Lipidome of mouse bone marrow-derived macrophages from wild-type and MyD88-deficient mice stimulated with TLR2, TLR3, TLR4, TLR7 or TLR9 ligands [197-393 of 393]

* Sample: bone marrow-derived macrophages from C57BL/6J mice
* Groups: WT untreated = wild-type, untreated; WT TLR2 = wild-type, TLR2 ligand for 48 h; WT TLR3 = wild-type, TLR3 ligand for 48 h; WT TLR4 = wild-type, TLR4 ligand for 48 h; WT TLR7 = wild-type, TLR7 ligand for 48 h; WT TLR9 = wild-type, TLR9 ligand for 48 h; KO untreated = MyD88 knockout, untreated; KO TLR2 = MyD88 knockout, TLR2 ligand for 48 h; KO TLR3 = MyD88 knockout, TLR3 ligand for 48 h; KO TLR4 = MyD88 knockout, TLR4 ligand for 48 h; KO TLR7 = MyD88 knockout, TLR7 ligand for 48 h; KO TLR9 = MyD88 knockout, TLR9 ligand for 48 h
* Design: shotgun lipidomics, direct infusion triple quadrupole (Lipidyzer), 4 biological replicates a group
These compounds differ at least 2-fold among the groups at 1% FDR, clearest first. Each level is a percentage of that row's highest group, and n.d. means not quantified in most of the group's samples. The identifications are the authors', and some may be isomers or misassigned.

name,WT untreated,WT TLR2,WT TLR3,WT TLR4,WT TLR7,WT TLR9,KO untreated,KO TLR2,KO TLR3,KO TLR4,KO TLR7,KO TLR9
DG 16:1_18:1,18,70,17,33,100,83,18,27,15,22,22,16
PE O-16:0/18:1,25,84,17,47,100,91,27,28,15,49,30,22
PE 18:0/16:1,17,65,20,44,100,88,18,18,18,36,20,16
PE O-18:0/16:1,18,70,19,46,100,84,20,22,18,35,23,17
PE P-18:0/16:1,26,69,18,37,100,86,28,28,17,27,31,24
HexCer 18:1;O2/16:0,18,100,22,32,85,93,19,22,22,50,21,17
PE P-16:1/18:1,25,81,19,45,100,82,25,26,17,36,30,23
PE P-16:0/18:2,29,79,21,58,100,92,28,32,18,37,32,25
PE P-16:0/18:1,29,80,20,45,100,90,30,31,18,42,34,26
LPE 16:0,30,95,20,80,100,64,31,36,18,95,37,33
TG 20:4_38:4,12,14,97,41,24,16,11,13,100,24,16,15
PE 18:1/14:1,27,87,20,54,100,93,27,28,18,48,30,25
PC 18:0/16:1,21,69,33,70,100,88,23,25,30,57,24,19
PE P-16:0/18:0,31,77,23,49,100,85,30,32,19,47,36,28
PC 16:0/16:1,22,70,22,53,100,85,25,26,19,44,25,20
PC 14:0/16:1,22,78,25,51,100,95,25,28,21,51,27,19
PE P-18:1/18:2,32,95,23,59,100,97,32,37,20,36,40,32
PC 14:0/18:1,22,75,48,82,100,85,26,27,43,83,26,21
PE 16:0/18:2,24,90,24,99,100,91,26,28,22,81,28,22
PE O-16:0/18:2,30,79,21,57,100,84,25,31,19,45,30,25
HexCer with a 22:1 acyl chain,22,100,24,23,51,78,25,29,25,43,27,22
DG 16:0_18:1,23,68,35,58,100,79,23,27,31,52,23,22
HexCer with a 26:0 acyl chain,19,70,20,42,100,82,17,18,19,43,17,16
PC 18:1/16:1,27,81,27,46,100,87,31,34,23,38,32,26
DG 16:1_18:0,17,56,23,47,100,77,17,20,22,31,19,15
PE P-18:1/18:1,37,93,25,51,98,100,39,41,24,39,50,37
PE 16:0/18:1,31,93,25,76,100,97,36,35,24,68,38,30
PE 18:1/18:2,40,100,26,85,85,93,45,50,22,63,49,38
PE 16:0/16:0,25,69,24,49,100,78,27,26,23,52,32,27
PE O-16:0/18:0,23,68,20,46,100,85,22,24,18,63,24,21
PE 18:1/18:1,44,100,24,71,86,100,52,54,23,54,59,45
Hex2Cer 16:0,17,32,43,31,48,100,17,16,37,46,20,21
HexCer with a 24:1 acyl chain,25,99,48,42,83,100,27,31,47,63,31,27
PE P-18:1/16:0,73,79,26,34,58,87,79,84,26,36,100,79
LPE 16:1,33,93,26,46,100,75,34,38,21,43,39,30
PE 18:2/16:1,35,96,31,76,100,97,35,39,26,51,40,30
PE P-18:0/16:0,65,88,26,64,87,100,69,71,26,51,81,62
HexCer with a 26:1 acyl chain,19,78,25,38,100,83,20,26,24,42,29,22
HexCer 18:1;O2/18:0,30,100,26,33,56,81,32,37,27,63,36,30
PE 16:0/20:4,28,85,29,100,96,79,30,29,27,91,33,26
PE 17:0/16:1,19,92,18,63,100,99,20,22,18,45,23,18
DG 14:0_18:1,19,67,41,58,100,82,19,22,36,49,22,17
PC 17:0/18:1,28,60,69,100,70,66,27,31,62,73,29,28
PC 18:0/20:4,48,25,100,69,26,25,43,42,92,65,49,51
DG 16:0_18:0,26,61,55,79,100,69,23,27,51,95,23,24
PC 16:0/18:1,29,74,51,92,100,83,31,32,46,79,33,28
PC 18:0/18:1,29,59,55,100,77,68,31,33,48,75,33,28
FA 14:0,29,69,66,78,100,84,33,37,70,79,42,35
PE O-16:0/20:1,39,87,31,60,100,96,42,45,26,80,44,34
PC 17:0/16:1,26,91,34,81,100,93,29,26,35,58,26,24
Cer 18:1;O2/26:1,24,48,77,72,100,72,26,29,63,80,29,28
PC 20:0/18:1,29,65,68,100,88,74,31,33,66,83,30,29
HexCer with a 24:0 acyl chain,32,100,43,60,100,97,33,38,42,84,36,31
Cer 18:1;O2/24:0,33,47,85,86,100,68,31,34,73,96,36,32
PC 14:0/20:4,29,35,100,59,43,34,31,30,98,72,32,31
Cer 18:1;O2/24:1,34,41,100,72,87,64,32,39,90,79,43,38
PE 18:0/14:0,25,69,28,55,100,77,26,25,28,58,30,29
LPE 18:1,47,100,28,65,77,69,50,56,26,67,58,49
PE 18:0/18:2,34,75,55,100,90,82,33,36,47,84,37,31
PE P-18:1/18:0,45,88,32,52,91,100,46,49,24,47,59,45
PC 16:0/22:4,31,37,100,69,38,33,27,28,87,70,33,28
PC 16:0/20:1,32,69,91,100,96,84,33,36,81,89,37,31
PE 18:0/16:0,31,79,30,69,100,88,35,33,30,62,37,30
Hex2Cer 24:1,29,28,64,32,43,100,25,22,56,59,27,31
DG 18:0_18:1,28,63,50,71,100,80,27,33,41,62,28,28
Cer 18:1;O2/22:0,30,44,74,60,66,53,31,37,68,100,39,33
PC 16:0/14:0,37,90,35,95,100,97,42,45,32,75,46,39
PC 18:0/20:1,29,54,52,100,77,68,31,34,44,73,29,25
DG 18:1_22:4,28,83,29,68,100,91,24,30,24,46,31,26
PE O-18:0/16:0,49,80,25,74,100,87,53,52,27,67,53,48
PE 16:0/22:4,33,76,49,100,84,69,32,34,45,100,36,29
PC 18:0/22:5,41,30,100,77,26,32,40,39,86,85,41,35
PC 15:0/16:1,25,100,35,71,92,92,32,31,33,52,30,25
FA 16:1,35,69,49,53,100,87,38,38,48,50,47,39
PC 20:0/16:1,22,72,44,72,100,87,28,30,41,57,29,23
PC 16:0/22:6,31,45,76,86,47,43,30,33,67,100,36,33
Cer 18:0;O2/24:0,34,58,87,98,100,68,33,32,69,94,35,30
PC 16:0/18:2,37,67,74,91,70,61,39,39,63,100,42,38
Cer 18:1;O2/16:0,35,59,70,69,100,80,33,38,62,81,44,39
PE 15:0/18:1,35,100,27,73,73,89,39,38,23,60,38,32
PC 18:1/20:4,58,42,96,51,33,39,56,57,100,54,66,65
HexCer with a 22:0 acyl chain,36,98,44,48,74,84,38,44,46,100,42,35
PE 17:0/20:4,28,64,42,100,59,61,32,30,38,82,29,27
Cer 18:0;O2/22:0,28,59,74,80,65,62,34,30,71,100,39,29
PE 16:0/22:6,27,62,44,87,69,63,31,29,37,100,30,26
FA 16:0,38,70,65,78,100,85,41,44,68,84,50,44
TG 18:2_35:2,33,48,100,66,63,48,37,37,93,65,43,36
PC 18:0/18:0,33,56,59,100,72,65,35,35,52,83,37,33
PE 16:0/20:3,32,78,28,100,86,70,33,35,25,82,48,35
PC 18:0/20:3,60,32,100,88,30,34,57,61,88,85,67,66
PE O-18:0/18:2,34,80,51,100,94,82,32,37,44,78,37,31
PC 18:0/22:4,33,25,100,72,29,28,30,30,86,59,34,30
PC 14:0/18:2,33,72,82,85,79,71,36,39,67,100,38,30
PC 15:0/18:1,41,87,90,100,81,78,43,42,85,89,45,37
PE 18:0/22:4,38,59,98,100,70,58,34,37,83,90,39,33
PE 17:0/22:5,30,55,61,100,54,59,29,33,58,97,34,27
LPC 16:1,42,100,30,46,97,61,47,56,28,49,46,41
LPE 17:0,35,80,43,100,83,56,35,37,37,99,40,38
PE 16:0/20:2,51,94,38,100,83,87,54,61,33,90,62,50
PE P-18:0/18:1,45,87,40,73,100,92,46,47,37,60,51,40
PE P-16:0/20:1,47,87,40,69,100,94,49,51,36,76,55,44
PC 18:1/20:3,71,46,100,63,33,39,71,75,100,61,84,81
PC 18:0/20:0,34,29,100,44,37,26,32,28,99,47,41,33
PC 16:0/22:5,36,44,98,81,43,41,36,37,90,100,39,34
PE 17:0/22:6,31,55,57,93,47,47,25,30,52,100,27,24
HexCer 18:1;O2/20:0,38,100,36,41,67,88,42,48,39,86,44,38
PC 18:0/14:0,40,71,76,100,82,76,42,43,76,94,47,39
PE P-18:0/18:0,41,87,42,77,100,92,40,42,38,68,46,37
DG 18:1_18:1,34,84,42,60,100,95,35,50,38,41,40,36
PE O-18:0/18:1,41,89,53,92,100,94,45,44,49,82,48,37
PC 18:1/20:1,38,84,80,100,98,92,41,45,71,74,45,39
TG 20:4_36:4,31,48,100,71,59,50,30,29,86,59,34,35
FA 20:1,45,74,100,82,94,91,44,48,85,74,48,48
PC 18:0/18:2,44,51,95,100,50,50,43,43,81,90,45,42
PE P-18:0/18:2,43,84,44,93,100,89,42,47,37,59,47,39
FA 15:0,40,77,92,86,92,79,49,58,100,89,65,55
LPE 18:0,43,80,47,95,91,65,41,46,43,100,52,49
DG 18:1_20:1,34,76,76,72,100,93,35,45,68,45,37,33
PC 16:0/18:0,44,70,70,100,94,77,45,44,69,88,47,46
Cer 18:0;O2/24:1,38,57,100,79,82,72,38,39,90,80,43,38
LPC 20:4,73,43,98,49,30,25,64,71,100,53,77,72
PC 18:1/22:4,40,44,100,55,32,31,38,41,84,43,40,39
PC 14:0/20:3,37,54,98,82,57,44,39,47,100,100,47,38
PE 17:0/18:1,42,98,46,100,86,94,43,48,44,83,45,36
PE 18:1/20:2,79,90,41,83,63,82,85,100,38,65,99,81
PE 18:1/20:4,52,100,36,85,75,82,55,57,35,64,65,49
Cer 18:1;O2/20:0,35,55,67,63,69,64,36,49,64,100,53,43
PE 14:0/20:4,28,84,36,97,100,78,27,30,32,90,31,22
PE P-16:0/18:3,38,73,26,57,100,78,41,53,25,42,53,44
PC 18:0/22:6,41,40,100,93,33,36,38,37,82,100,37,43
DG 18:0_22:6,34,40,100,89,68,60,35,37,81,72,37,36
PE O-18:0/18:0,41,74,59,81,100,80,40,40,63,82,41,35
Cer 18:0;O2/16:0,41,79,84,100,94,89,37,42,74,95,45,42
PE 18:0/22:6,37,56,80,95,60,58,39,39,72,100,38,37
PC 16:0/20:4,47,46,100,83,49,45,46,46,97,94,53,52
PC 16:0/20:3,49,49,87,93,46,45,50,51,83,100,57,55
PE P-16:0/20:2,66,100,45,73,92,97,64,74,40,76,78,61
PC 16:0/20:2,44,63,75,100,62,59,47,48,70,89,52,45
Hex2Cer 24:0,33,38,60,43,48,100,31,32,50,74,38,44
FA 20:0,42,68,100,82,87,75,44,50,93,85,53,48
FA 17:0,48,75,92,94,97,81,52,53,100,97,68,55
LPC 16:0,49,80,46,83,77,53,46,56,43,100,56,52
PE 18:0/17:0,36,77,56,90,100,84,34,40,53,82,34,30
FA 22:1,45,73,96,86,100,90,45,48,88,91,53,47
DG 16:0_18:2,38,85,61,86,100,94,39,55,64,74,45,44
PC 12:0/18:1,39,83,40,73,100,90,37,46,37,82,37,37
DG 16:0_20:4,38,62,67,100,70,67,33,42,59,84,43,35
PE 18:0/18:1,50,87,71,98,100,98,53,53,65,90,59,47
DG 16:0_22:5,38,61,97,100,77,57,34,47,94,85,40,36
DG 16:0_22:6,42,54,100,97,87,62,36,44,75,88,39,37
PC 18:1/22:5,50,54,99,71,36,47,52,54,100,79,59,52
PE 16:0/20:1,46,91,50,79,100,95,49,52,42,93,56,42
LPC 14:0,33,87,46,85,92,60,35,52,40,100,42,40
PE 18:0/18:3,39,78,43,92,100,84,36,46,44,80,43,39
PC 18:0/12:0,39,81,55,100,92,79,43,42,56,96,41,38
PE 18:0/15:0,38,96,48,100,99,91,42,43,50,91,47,35
PE 18:0/18:0,49,75,93,90,100,82,52,53,90,91,59,49
PE O-16:0/20:2,64,100,46,68,96,98,65,78,42,92,71,58
PE 18:0/20:4,46,71,68,100,76,68,46,46,65,89,51,42
PC 18:0/20:2,44,42,60,100,39,41,42,46,47,69,47,45
LPE 18:2,55,100,42,81,96,86,51,59,41,91,54,50
Cer 18:1;O2/18:0,44,64,71,67,75,73,42,52,66,100,61,48
PE P-18:1/20:2,65,100,49,63,81,97,64,76,45,47,87,71
PC 16:0/18:3,43,63,49,80,68,60,41,43,39,100,46,41
PE P-18:0/22:6,47,49,100,90,63,48,51,50,98,77,50,43
PE O-18:0/22:6,44,53,75,100,63,57,44,43,77,91,44,36
PE 18:1/20:1,55,90,48,75,85,100,61,63,42,62,71,54
PE P-18:1/20:1,57,94,52,57,84,100,56,62,44,59,71,57
LPC 18:0,58,60,66,98,56,46,53,65,60,100,65,64
DG 15:0_18:1,28,90,60,89,100,92,32,30,48,72,41,25
DG 18:1_22:6,47,64,96,100,82,69,44,61,77,57,54,44
PC 17:0/18:2,42,51,97,100,62,48,39,35,86,95,40,35
PE 17:0/20:3,35,69,47,100,63,54,40,44,49,83,46,33
DG 18:1_22:5,34,48,100,65,57,57,39,55,89,44,51,43
Cer 18:1;O2/22:1,49,85,98,70,93,90,49,68,93,100,81,62
PE 18:1/20:3,63,96,38,92,79,75,68,74,35,67,100,73
LPC 17:0,49,64,63,100,55,41,44,45,55,100,47,43
PE P-18:0/22:4,54,53,100,74,52,43,50,54,92,68,58,48
Cer 18:1;O2/14:0,41,77,61,70,100,82,37,41,55,91,41,38
FA 18:4,50,71,91,89,87,76,53,53,100,92,62,48
PC 18:2/18:2,86,53,94,58,48,53,83,90,96,71,100,84
PE O-18:0/22:4,57,57,100,78,52,46,55,56,95,71,63,53
LPE 20:1,57,100,50,88,87,89,57,64,50,95,70,70
FA 12:0,50,75,95,88,89,74,53,53,100,88,61,52
PC 16:0/20:5,43,54,74,87,53,46,48,43,67,100,44,46
PE 18:2/18:2,57,82,50,100,78,79,54,61,47,84,66,49
PE O-16:0/22:6,46,70,72,83,100,73,51,47,71,95,52,43
FA 14:1,40,70,100,72,74,65,57,51,92,76,51,42
PE P-18:1/20:3,65,94,50,71,97,79,63,72,47,45,100,82
TG 12:0_24:0,32,58,74,80,100,78,32,34,63,73,48,52
PE O-18:0/20:4,52,67,78,100,75,62,51,53,75,79,55,46
DG 18:1_20:3,69,55,57,51,49,62,72,100,63,41,97,77
LPC 18:2,84,75,73,60,54,39,77,100,76,74,83,80
PE P-18:0/20:4,60,55,100,81,66,50,59,60,95,57,71,59
PE P-16:0/20:3,59,83,51,78,100,73,58,64,47,56,83,67
PE O-16:0/20:3,61,84,51,78,100,77,59,67,49,62,85,64
PE 16:0/22:1,47,81,55,79,100,73,51,52,56,74,56,51